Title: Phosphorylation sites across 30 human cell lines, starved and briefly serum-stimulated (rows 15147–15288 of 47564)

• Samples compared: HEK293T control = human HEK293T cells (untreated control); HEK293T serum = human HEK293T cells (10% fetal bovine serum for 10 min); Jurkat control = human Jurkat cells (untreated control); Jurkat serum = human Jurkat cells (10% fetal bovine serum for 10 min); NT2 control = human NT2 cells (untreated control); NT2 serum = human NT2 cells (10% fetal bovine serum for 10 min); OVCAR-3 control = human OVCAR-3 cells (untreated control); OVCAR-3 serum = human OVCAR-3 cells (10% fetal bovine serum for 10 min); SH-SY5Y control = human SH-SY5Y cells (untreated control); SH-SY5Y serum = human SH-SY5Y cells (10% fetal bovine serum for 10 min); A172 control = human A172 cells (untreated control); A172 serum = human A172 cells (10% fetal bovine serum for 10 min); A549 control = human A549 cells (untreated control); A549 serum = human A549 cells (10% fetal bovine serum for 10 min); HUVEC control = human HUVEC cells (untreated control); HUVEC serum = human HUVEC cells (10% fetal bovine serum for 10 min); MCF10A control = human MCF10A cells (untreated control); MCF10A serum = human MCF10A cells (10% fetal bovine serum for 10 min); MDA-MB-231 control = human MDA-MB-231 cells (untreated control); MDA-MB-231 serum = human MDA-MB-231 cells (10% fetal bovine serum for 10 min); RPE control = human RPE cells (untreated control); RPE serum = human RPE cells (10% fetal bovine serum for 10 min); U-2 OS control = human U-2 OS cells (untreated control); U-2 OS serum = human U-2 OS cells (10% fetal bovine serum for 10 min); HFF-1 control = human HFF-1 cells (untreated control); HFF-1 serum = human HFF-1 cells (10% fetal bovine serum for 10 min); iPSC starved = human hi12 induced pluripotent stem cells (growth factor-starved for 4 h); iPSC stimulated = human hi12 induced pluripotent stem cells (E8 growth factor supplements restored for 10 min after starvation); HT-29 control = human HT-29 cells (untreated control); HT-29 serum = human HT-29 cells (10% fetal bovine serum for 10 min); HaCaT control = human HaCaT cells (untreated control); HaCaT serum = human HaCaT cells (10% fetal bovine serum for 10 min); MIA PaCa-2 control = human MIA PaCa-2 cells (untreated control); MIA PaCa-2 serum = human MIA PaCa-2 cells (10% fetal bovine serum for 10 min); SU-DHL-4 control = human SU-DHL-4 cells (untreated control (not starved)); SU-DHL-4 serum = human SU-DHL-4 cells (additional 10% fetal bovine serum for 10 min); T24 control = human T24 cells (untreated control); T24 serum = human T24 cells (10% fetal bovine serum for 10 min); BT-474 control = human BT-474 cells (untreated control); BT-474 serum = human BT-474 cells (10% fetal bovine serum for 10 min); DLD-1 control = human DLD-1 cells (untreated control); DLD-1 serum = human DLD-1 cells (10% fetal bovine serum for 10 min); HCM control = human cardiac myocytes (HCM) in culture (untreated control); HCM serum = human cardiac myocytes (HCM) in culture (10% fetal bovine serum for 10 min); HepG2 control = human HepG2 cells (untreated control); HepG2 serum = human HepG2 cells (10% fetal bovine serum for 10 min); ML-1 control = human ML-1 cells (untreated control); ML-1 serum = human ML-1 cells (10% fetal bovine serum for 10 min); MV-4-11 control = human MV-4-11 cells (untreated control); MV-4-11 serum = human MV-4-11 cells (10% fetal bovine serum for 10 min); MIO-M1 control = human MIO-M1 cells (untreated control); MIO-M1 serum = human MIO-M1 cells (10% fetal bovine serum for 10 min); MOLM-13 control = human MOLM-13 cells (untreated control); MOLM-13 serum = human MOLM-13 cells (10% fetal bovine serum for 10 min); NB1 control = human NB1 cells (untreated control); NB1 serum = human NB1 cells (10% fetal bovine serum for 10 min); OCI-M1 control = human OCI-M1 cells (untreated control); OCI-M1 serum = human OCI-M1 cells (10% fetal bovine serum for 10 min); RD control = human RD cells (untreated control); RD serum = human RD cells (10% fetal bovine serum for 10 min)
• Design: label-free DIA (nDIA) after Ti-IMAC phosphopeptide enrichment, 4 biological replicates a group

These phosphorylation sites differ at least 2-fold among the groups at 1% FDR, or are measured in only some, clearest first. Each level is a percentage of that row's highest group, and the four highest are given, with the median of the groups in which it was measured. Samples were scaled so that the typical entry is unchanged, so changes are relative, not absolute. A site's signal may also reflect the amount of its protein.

Symbol	Residue	Accession	Levels
PRUNE2	S754	Q8WUY3	NB1 serum (100), HCM control (87), HCM serum (85), NB1 control (79), median of 16 (26)
KLF16	S238	Q9BXK1	NT2 control (100), NT2 serum (89), MIA PaCa-2 serum (85), MOLM-13 control (83), median of 34 (48)
MAGED2	S157	Q9UNF1	SH-SY5Y serum (100), SH-SY5Y control (85), NT2 serum (20), A172 control (17), median of 32 (5)
VASP	Y39	P50552	MV-4-11 serum (100), HUVEC control (99), MV-4-11 control (95), HUVEC serum (79), median of 32 (19)
ZDHHC5	S299	Q9C0B5	MCF10A serum (100), HaCaT serum (91), MCF10A control (89), HaCaT control (51), median of 60 (16)
EXOC2	S426	Q96KP1	HCM control (100), HFF-1 control (93), A172 control (82), A172 serum (81), median of 60 (28)
MAP7D1	S116	Q3KQU3	A172 control (100), A172 serum (90), MIO-M1 control (87), MIO-M1 serum (84), median of 60 (25)
ATF7IP2	S488	Q5U623	OCI-M1 serum (100), OCI-M1 control (98), MV-4-11 control (49), MV-4-11 serum (47), median of 26 (25)
JMJD6	S23	Q6NYC1	OCI-M1 serum (100), OCI-M1 control (89), HFF-1 control (58), HFF-1 serum (49), median of 46 (11)
CRYBG1	S430	Q9Y4K1	HaCaT control (100), DLD-1 control (69), BT-474 control (29), Jurkat serum (27), median of 22 (9)
SP4	T774	Q02446	iPSC starved (100), iPSC stimulated (89), SH-SY5Y control (75), BT-474 serum (69), median of 42 (30)
DENND4A	S1035	Q7Z401	SU-DHL-4 control (100), MOLM-13 control (91), SU-DHL-4 serum (83), MOLM-13 serum (80), median of 60 (13)
NEK9	T886	Q8TD19	RD control (100), MV-4-11 control (93), MV-4-11 serum (88), RPE control (72), median of 28 (19)
FLNA	S860	P21333	HUVEC control (100), HUVEC serum (87), HFF-1 control (68), HFF-1 serum (62), median of 56 (10)
PRPF40B	S764	Q6NWY9	U-2 OS control (100), U-2 OS serum (95), SH-SY5Y control (89), SH-SY5Y serum (83), median of 60 (33)
RPS6KA5	S381	O75582	T24 serum (100), BT-474 serum (59), MCF10A serum (54), U-2 OS serum (30), median of 42 (6)
MED1	T1057	Q15648	HEK293T control (100), BT-474 control (99), BT-474 serum (92), Jurkat control (63), median of 60 (14)
BOD1L1	S1077	Q8NFC6	SU-DHL-4 control (100), MV-4-11 control (89), HCM serum (87), SU-DHL-4 serum (85), median of 60 (27)
DCP2	S249	Q8IU60	SU-DHL-4 serum (100), MV-4-11 control (92), MV-4-11 serum (70), Jurkat control (67), median of 32 (35)
TIAM1	S695	Q13009	MDA-MB-231 serum (100), NB1 control (93), MDA-MB-231 control (89), NB1 serum (73), median of 40 (24)
SMG7	S520	Q92540	Jurkat serum (100), iPSC starved (87), iPSC stimulated (82), OCI-M1 serum (63), median of 60 (22)
CENPT	S47	Q96BT3	MIO-M1 control (100), NT2 control (83), OCI-M1 serum (79), OCI-M1 control (77), median of 58 (50)
TNS3	S776	Q68CZ2	RPE serum (100), HFF-1 serum (97), HFF-1 control (74), RPE control (57), median of 54 (18)
PTPN7	T66	P35236	MV-4-11 serum (100), MV-4-11 control (83), MOLM-13 control (61), OCI-M1 serum (54), median of 12 (32)
PJA2	S253	O43164	HCM serum (100), HCM control (51), MIO-M1 serum (49), HFF-1 serum (38), median of 60 (7)
DDX3X	S90	O00571	OVCAR-3 control (100), HEK293T control (62), OVCAR-3 serum (62), HEK293T serum (60), median of 60 (17)
PPM1B	S343	O75688	SH-SY5Y control (100), SH-SY5Y serum (62), SU-DHL-4 control (12), SU-DHL-4 serum (8), median of 10 (4)
LDHB	Y240	P07195	SU-DHL-4 control (100), SU-DHL-4 serum (91), MOLM-13 serum (32), MOLM-13 control (31), median of 28 (16)
JPH1	S500	Q9HDC5	iPSC stimulated (100), iPSC starved (90), DLD-1 serum (45), DLD-1 control (33), median of 24 (16)
MAP1S	S475	Q66K74	DLD-1 control (100), DLD-1 serum (96), A172 control (86), A172 serum (84), median of 60 (28)
CRACD	S104	Q6ZU35	NB1 serum (100), NB1 control (81), SH-SY5Y serum (77), SH-SY5Y control (60), median of 18 (6)
SSH1	S812	Q8WYL5	HCM control (100), HCM serum (85), RPE serum (31), HFF-1 serum (20), median of 18 (5)
CAMSAP1	S1427	Q5T5Y3	NB1 control (100), DLD-1 control (57), HT-29 control (55), BT-474 control (49), median of 58 (14)
YAF2	S136	Q8IY57	OCI-M1 control (100), OCI-M1 serum (96), Jurkat serum (78), Jurkat control (70), median of 58 (20)
CABIN1	S420	Q9Y6J0	MDA-MB-231 serum (100), MDA-MB-231 control (78), BT-474 control (69), MIA PaCa-2 serum (55), median of 20 (17)
PHACTR1	S505	Q9C0D0	OCI-M1 serum (100), OCI-M1 control (93), HFF-1 serum (82), NT2 serum (45), median of 20 (10)
DAB2IP	Y945	Q5VWQ8	HepG2 serum (100), HepG2 control (57), ML-1 serum (47), ML-1 control (43), median of 40 (8)
NCOR2	S215	Q9Y618	ML-1 serum (100), ML-1 control (90), MCF10A control (78), BT-474 control (70), median of 60 (38)
SON	S152	P18583	OCI-M1 control (100), Jurkat control (98), A172 serum (93), iPSC stimulated (74), median of 40 (16)
DNAJC25	T356	Q9H1X3	HCM control (100), HepG2 control (73), HUVEC control (70), ML-1 control (53), median of 28 (19)
SPATS2	S520	Q86XZ4	HaCaT control (100), BT-474 serum (66), OCI-M1 control (61), OCI-M1 serum (54), median of 34 (17)
ZFC3H1	S651	O60293	SU-DHL-4 serum (100), A549 control (83), A549 serum (80), SU-DHL-4 control (77), median of 52 (30)
LRRFIP1	S116	Q32MZ4	HFF-1 control (100), T24 control (86), HaCaT control (71), RPE control (63), median of 60 (24)
NCOA1	S395	Q15788	RD control (100), RD serum (88), SH-SY5Y control (85), NB1 control (83), median of 56 (15)
NFIB	S221	O00712	OVCAR-3 control (100), OVCAR-3 serum (72), SH-SY5Y control (28), SH-SY5Y serum (26), median of 20 (3)
MTUS2	S1340	Q5JR59	HaCaT serum (100), HaCaT control (33), NB1 serum (<1), NB1 control (<1), median of 6 (<1)
EIF4ENIF1	S577	Q9NRA8	MV-4-11 control (100), MV-4-11 serum (96), A549 serum (94), A549 control (88), median of 42 (20)
FBRSL1	S790	Q9HCM7	BT-474 control (100), BT-474 serum (89), NB1 control (72), HEK293T control (63), median of 60 (21)
CTTN	S261	Q14247	HaCaT serum (100), T24 control (58), HT-29 control (28), T24 serum (28), median of 14 (2)
CKAP2L	T742	Q8IYA6	U-2 OS control (100), T24 control (74), T24 serum (66), BT-474 control (65), median of 52 (28)
NME1	S125	P15531	ML-1 control (100), ML-1 serum (96), SH-SY5Y control (87), SH-SY5Y serum (78), median of 46 (24)
DIDO1	T580	Q9BTC0	HaCaT serum (100), MV-4-11 serum (89), DLD-1 serum (88), ML-1 serum (77), median of 42 (9)
RSL1D1	T423	O76021	HEK293T control (100), HaCaT control (98), Jurkat control (75), T24 serum (63), median of 20 (35)
C11orf52	Y103	Q96A22	BT-474 control (100), BT-474 serum (84), HT-29 control (54), HT-29 serum (46), median of 20 (20)
MRTFA	S385	Q969V6	HFF-1 serum (100), HCM serum (68), U-2 OS serum (63), RPE serum (43), median of 60 (10)
CACTIN	S476	Q8WUQ7	RD serum (100), RD control (81), NT2 serum (70), HepG2 control (65), median of 50 (23)
GTPBP1	S69	O00178	NB1 serum (100), OCI-M1 control (93), NB1 control (90), OCI-M1 serum (74), median of 50 (15)
TAF9	T102	Q16594	T24 control (100), OCI-M1 control (42), T24 serum (33), OCI-M1 serum (32), median of 40 (8)
H1-3	S56	P16402	SU-DHL-4 control (100), Jurkat control (98), SU-DHL-4 serum (80), Jurkat serum (76), median of 30 (18)
EYA4	S361	O95677	OVCAR-3 serum (100), OVCAR-3 control (97), HEK293T control (79), NB1 control (72), median of 22 (35)
PCM1	S1335	Q15154	MV-4-11 control (100), T24 serum (78), OVCAR-3 serum (70), MV-4-11 serum (67), median of 52 (11)
TMEM179B	S206	Q7Z7N9	MOLM-13 serum (100), MOLM-13 control (74), MV-4-11 control (64), MV-4-11 serum (62), median of 18 (8)
NUP107	S37	P57740	HCM serum (100), HCM control (77), HT-29 control (75), HT-29 serum (68), median of 60 (22)
CTF1	S7	Q16619	HFF-1 serum (100), HCM serum (58), RPE serum (11), HFF-1 control (8), median of 16 (2)
MACROH2A2	S129	Q9P0M6	HEK293T control (100), SH-SY5Y control (74), HEK293T serum (73), BT-474 control (58), median of 32 (19)
HCK	Y209	P08631	MV-4-11 serum (100), MV-4-11 control (88), MOLM-13 serum (47), MOLM-13 control (31), median of 6 (31)
ZFYVE9	S306	O95405	Jurkat serum (100), Jurkat control (85), RD serum (70), RD control (69), median of 34 (30)
SUGP1	S61	Q8IWZ8	MV-4-11 serum (100), MV-4-11 control (95), HEK293T serum (77), HEK293T control (76), median of 60 (25)
GNB2	S2	P62879	NB1 control (100), NB1 serum (94), MIO-M1 control (85), SH-SY5Y control (82), median of 60 (20)
ZC3H13	S381	Q5T200	Jurkat serum (100), Jurkat control (93), MOLM-13 control (84), OCI-M1 control (74), median of 22 (19)
ROBO2	S1267	Q9HCK4	HFF-1 control (100), HFF-1 serum (83), OCI-M1 serum (17), OCI-M1 control (14), median of 10 (2)
POLD3	S458	Q15054	HT-29 control (100), HEK293T control (53), HT-29 serum (50), HEK293T serum (46), median of 60 (15)
NCOA3	S778	Q9Y6Q9	SU-DHL-4 serum (100), SU-DHL-4 control (97), BT-474 serum (37), BT-474 control (32), median of 34 (11)
SERPINB6	S151	P35237	MCF10A control (100), HUVEC control (90), HaCaT control (79), MIA PaCa-2 serum (79), median of 52 (18)
ATP5F1C	S146	P36542	SU-DHL-4 control (100), SU-DHL-4 serum (80), HFF-1 control (52), MIO-M1 control (50), median of 46 (19)
DSN1	S331	Q9H410	T24 control (100), HaCaT control (95), HaCaT serum (88), MDA-MB-231 serum (74), median of 58 (36)
RIPK2	S363	O43353	HFF-1 control (100), HFF-1 serum (77), HUVEC serum (45), HCM serum (41), median of 58 (14)
FOXC1	S235	Q12948	HEK293T control (100), HEK293T serum (83), MCF10A control (36), HCM control (31), median of 36 (8)
PCDHGC3	S753	Q9UN70	RD serum (100), T24 serum (81), RD control (70), MIO-M1 control (67), median of 20 (21)
INPP5F	S878	Q9Y2H2	HUVEC control (100), MCF10A control (100), HUVEC serum (83), MCF10A serum (80), median of 42 (29)
DIDO1	S2110	Q9BTC0	HaCaT serum (100), T24 control (65), T24 serum (65), HaCaT control (52), median of 38 (16)
DTX3L	S9	Q8TDB6	HT-29 control (100), HT-29 serum (99), HFF-1 control (61), OCI-M1 serum (59), median of 60 (20)
HDGF	S133	P51858	Jurkat control (100), OVCAR-3 serum (75), U-2 OS serum (72), OVCAR-3 control (71), median of 52 (8)
PATJ	S351	Q8NI35	DLD-1 control (100), BT-474 serum (89), BT-474 control (88), DLD-1 serum (81), median of 22 (25)
CASP10	T198	Q92851	HCM serum (100), OCI-M1 serum (94), HepG2 serum (61), OCI-M1 control (58), median of 34 (19)
NBN	S397	O60934	MIO-M1 serum (100), HCM control (93), HT-29 control (91), HCM serum (80), median of 58 (32)
BACH1	S417	O14867	U-2 OS serum (100), RPE serum (75), RD control (63), HT-29 serum (60), median of 52 (25)
RGPD4	T1475	Q7Z3J3	NT2 control (100), OVCAR-3 control (87), SH-SY5Y control (79), NT2 serum (78), median of 60 (23)
FUBP3	S539	Q96I24	iPSC stimulated (100), U-2 OS serum (88), MV-4-11 serum (65), OCI-M1 serum (58), median of 44 (33)
TTC4	S51	O95801	HEK293T control (100), HEK293T serum (68), NT2 control (51), DLD-1 control (50), median of 58 (22)
PEX1	S1211	O43933	OCI-M1 control (100), OCI-M1 serum (70), NT2 control (60), MCF10A control (56), median of 60 (22)
POU2F1	T276	P14859	iPSC stimulated (100), OCI-M1 serum (91), OCI-M1 control (88), SU-DHL-4 serum (83), median of 24 (31)
RAP1GAP2	S613	Q684P5	Jurkat control (100), MV-4-11 serum (94), Jurkat serum (86), MV-4-11 control (80), median of 20 (31)
FBLIM1	T65	Q8WUP2	T24 control (100), HUVEC serum (94), HUVEC control (87), T24 serum (76), median of 24 (22)
BCL9	S913	O00512	SH-SY5Y control (100), NB1 control (90), NB1 serum (50), SH-SY5Y serum (46), median of 20 (5)
RICTOR	S1396	Q6R327	OVCAR-3 serum (100), MDA-MB-231 serum (96), A549 serum (89), OVCAR-3 control (63), median of 60 (23)
ZFHX2	T946	Q9C0A1	iPSC stimulated (100), iPSC starved (81), SH-SY5Y control (65), SH-SY5Y serum (59), median of 32 (8)
SON	T39	P18583	HepG2 serum (100), HepG2 control (87), HFF-1 control (85), MV-4-11 serum (76), median of 48 (29)
ANKHD1	T2323	Q8IWZ3	T24 control (100), MIA PaCa-2 serum (98), BT-474 serum (84), MIA PaCa-2 control (77), median of 58 (33)
FN1	S41	P02751	HepG2 serum (100), HepG2 control (70), HFF-1 serum (45), T24 serum (32), median of 14 (24)
SCML2	S590	Q9UQR0	SU-DHL-4 control (100), HepG2 serum (99), HepG2 control (98), NT2 control (97), median of 60 (37)
ARHGEF9	S502	O43307	NB1 control (100), NT2 control (73), NB1 serum (73), NT2 serum (54), median of 14 (13)
PATJ	T335	Q8NI35	BT-474 control (100), BT-474 serum (98), DLD-1 control (97), HaCaT control (82), median of 38 (27)
KMT2C	S1493	Q8NEZ4	BT-474 serum (100), MOLM-13 serum (88), MIA PaCa-2 control (83), MOLM-13 control (83), median of 50 (20)
CIT	S1432	O14578	HaCaT serum (100), HaCaT control (92), T24 serum (77), U-2 OS serum (75), median of 60 (26)
ARHGEF26	S280	Q96DR7	MIO-M1 serum (100), ML-1 serum (95), DLD-1 serum (86), MIO-M1 control (73), median of 14 (25)
GEMIN5	T807	Q8TEQ6	DLD-1 control (100), OCI-M1 control (86), iPSC starved (81), DLD-1 serum (78), median of 36 (17)
PEAK1	S370	Q9H792	HCM control (100), HCM serum (99), HUVEC serum (85), HUVEC control (77), median of 52 (29)
RAB34	S241	Q9BZG1	HFF-1 serum (100), OVCAR-3 control (49), OVCAR-3 serum (42), HFF-1 control (40), median of 42 (13)
USP7	S963	Q93009	OCI-M1 control (100), OCI-M1 serum (99), HepG2 serum (94), HepG2 control (93), median of 56 (32)
CYLD	S418	Q9NQC7	ML-1 serum (100), HFF-1 control (90), HCM control (67), ML-1 control (67), median of 58 (13)
INCENP	T424	Q9NQS7	BT-474 control (100), BT-474 serum (98), HaCaT control (97), T24 control (80), median of 52 (40)
KIAA1549L	S1310	Q6ZVL6	T24 control (100), RPE control (86), HFF-1 control (79), HUVEC control (78), median of 22 (24)
SLC12A7	T973	Q9Y666	U-2 OS control (100), BT-474 control (52), U-2 OS serum (47), BT-474 serum (30), median of 34 (5)
GIGYF2	S650	Q6Y7W6	MV-4-11 serum (100), MV-4-11 control (72), T24 control (48), HCM serum (44), median of 20 (13)
EZR	S148	P15311	MIA PaCa-2 serum (100), OVCAR-3 control (83), MIA PaCa-2 control (80), OVCAR-3 serum (67), median of 16 (59)
SPAST	S245	Q9UBP0	SH-SY5Y serum (100), SH-SY5Y control (96), HFF-1 control (48), RD control (41), median of 58 (18)
SIK3	S620	Q9Y2K2	HaCaT serum (100), OCI-M1 control (79), OCI-M1 serum (75), HepG2 control (71), median of 54 (14)
BCL2L12	S37	Q9HB09	A172 control (100), A172 serum (97), iPSC stimulated (70), iPSC starved (62), median of 50 (17)
MICALL2	S294	Q8IY33	U-2 OS control (100), MIO-M1 control (88), BT-474 control (82), HUVEC control (78), median of 58 (15)
RAD54L2	S1421	Q9Y4B4	MV-4-11 control (100), MV-4-11 serum (100), HEK293T serum (45), SU-DHL-4 serum (44), median of 32 (23)
SNN	S66	O75324	HCM control (100), ML-1 control (82), HCM serum (78), HFF-1 serum (72), median of 26 (11)
UCK1	S11	Q9HA47	HEK293T serum (100), BT-474 control (100), Jurkat serum (96), BT-474 serum (95), median of 42 (24)
PCDH9	S957	Q9HC56	A549 control (100), A549 serum (54), HCM control (39), HCM serum (30), median of 18 (6)
ERCC6	S1142	Q03468	MIA PaCa-2 serum (100), MIA PaCa-2 control (80), OVCAR-3 serum (66), HaCaT control (65), median of 20 (11)
GNL3L	S543	Q9NVN8	OVCAR-3 control (100), OVCAR-3 serum (85), iPSC starved (82), iPSC stimulated (79), median of 42 (15)
HSPE1	S51	P61604	HepG2 serum (100), HepG2 control (84), ML-1 control (54), RD control (48), median of 20 (19)
PKM	S346	P14618	RPE control (100), RPE serum (79), A549 control (74), A549 serum (70), median of 60 (27)
ARRDC1	S292	Q8N5I2	MIA PaCa-2 serum (100), HaCaT serum (94), MIA PaCa-2 control (88), MCF10A serum (86), median of 60 (22)
LRBA	S968	P50851	HT-29 serum (100), HT-29 control (97), MCF10A serum (39), OVCAR-3 serum (39), median of 26 (14)
PPP1R18	T199	Q6NYC8	T24 control (100), SU-DHL-4 control (89), HaCaT control (86), SU-DHL-4 serum (86), median of 36 (11)
TBC1D5	S4	Q92609	HCM control (100), HFF-1 control (91), RPE control (84), A549 control (81), median of 34 (26)
MFF	S172	Q9GZY8	HCM control (100), HCM serum (79), HFF-1 control (59), RD control (48), median of 32 (9)
OTUD4	S893	Q01804	MCF10A serum (100), iPSC stimulated (71), MDA-MB-231 serum (63), MOLM-13 control (59), median of 60 (34)
TPD52L1	S137	Q16890	NB1 serum (100), NB1 control (73), MIO-M1 serum (31), ML-1 serum (31), median of 20 (8)
HNRNPH1	S63	P31943	Jurkat serum (100), U-2 OS serum (84), iPSC stimulated (82), Jurkat control (59), median of 56 (14)
PURB	S23	Q96QR8	MIO-M1 serum (100), MIO-M1 control (89), ML-1 serum (80), HT-29 control (72), median of 54 (15)
EEF1D	S37	P29692	MDA-MB-231 serum (100), MDA-MB-231 control (99), NT2 control (74), HepG2 control (65), median of 32 (10)
EIF4B	S445	P23588	MIA PaCa-2 serum (100), HaCaT serum (67), MIA PaCa-2 control (64), T24 serum (63), median of 60 (6)
ADAM17	S791	P78536	HFF-1 control (100), A172 control (78), HCM control (65), HUVEC control (52), median of 60 (26)
BRD3	T250	Q15059	iPSC stimulated (100), iPSC starved (80), NB1 control (77), SH-SY5Y serum (76), median of 42 (21)
PROSER3	S459	Q2NL68	MDA-MB-231 serum (100), OCI-M1 control (87), OCI-M1 serum (80), U-2 OS control (71), median of 60 (25)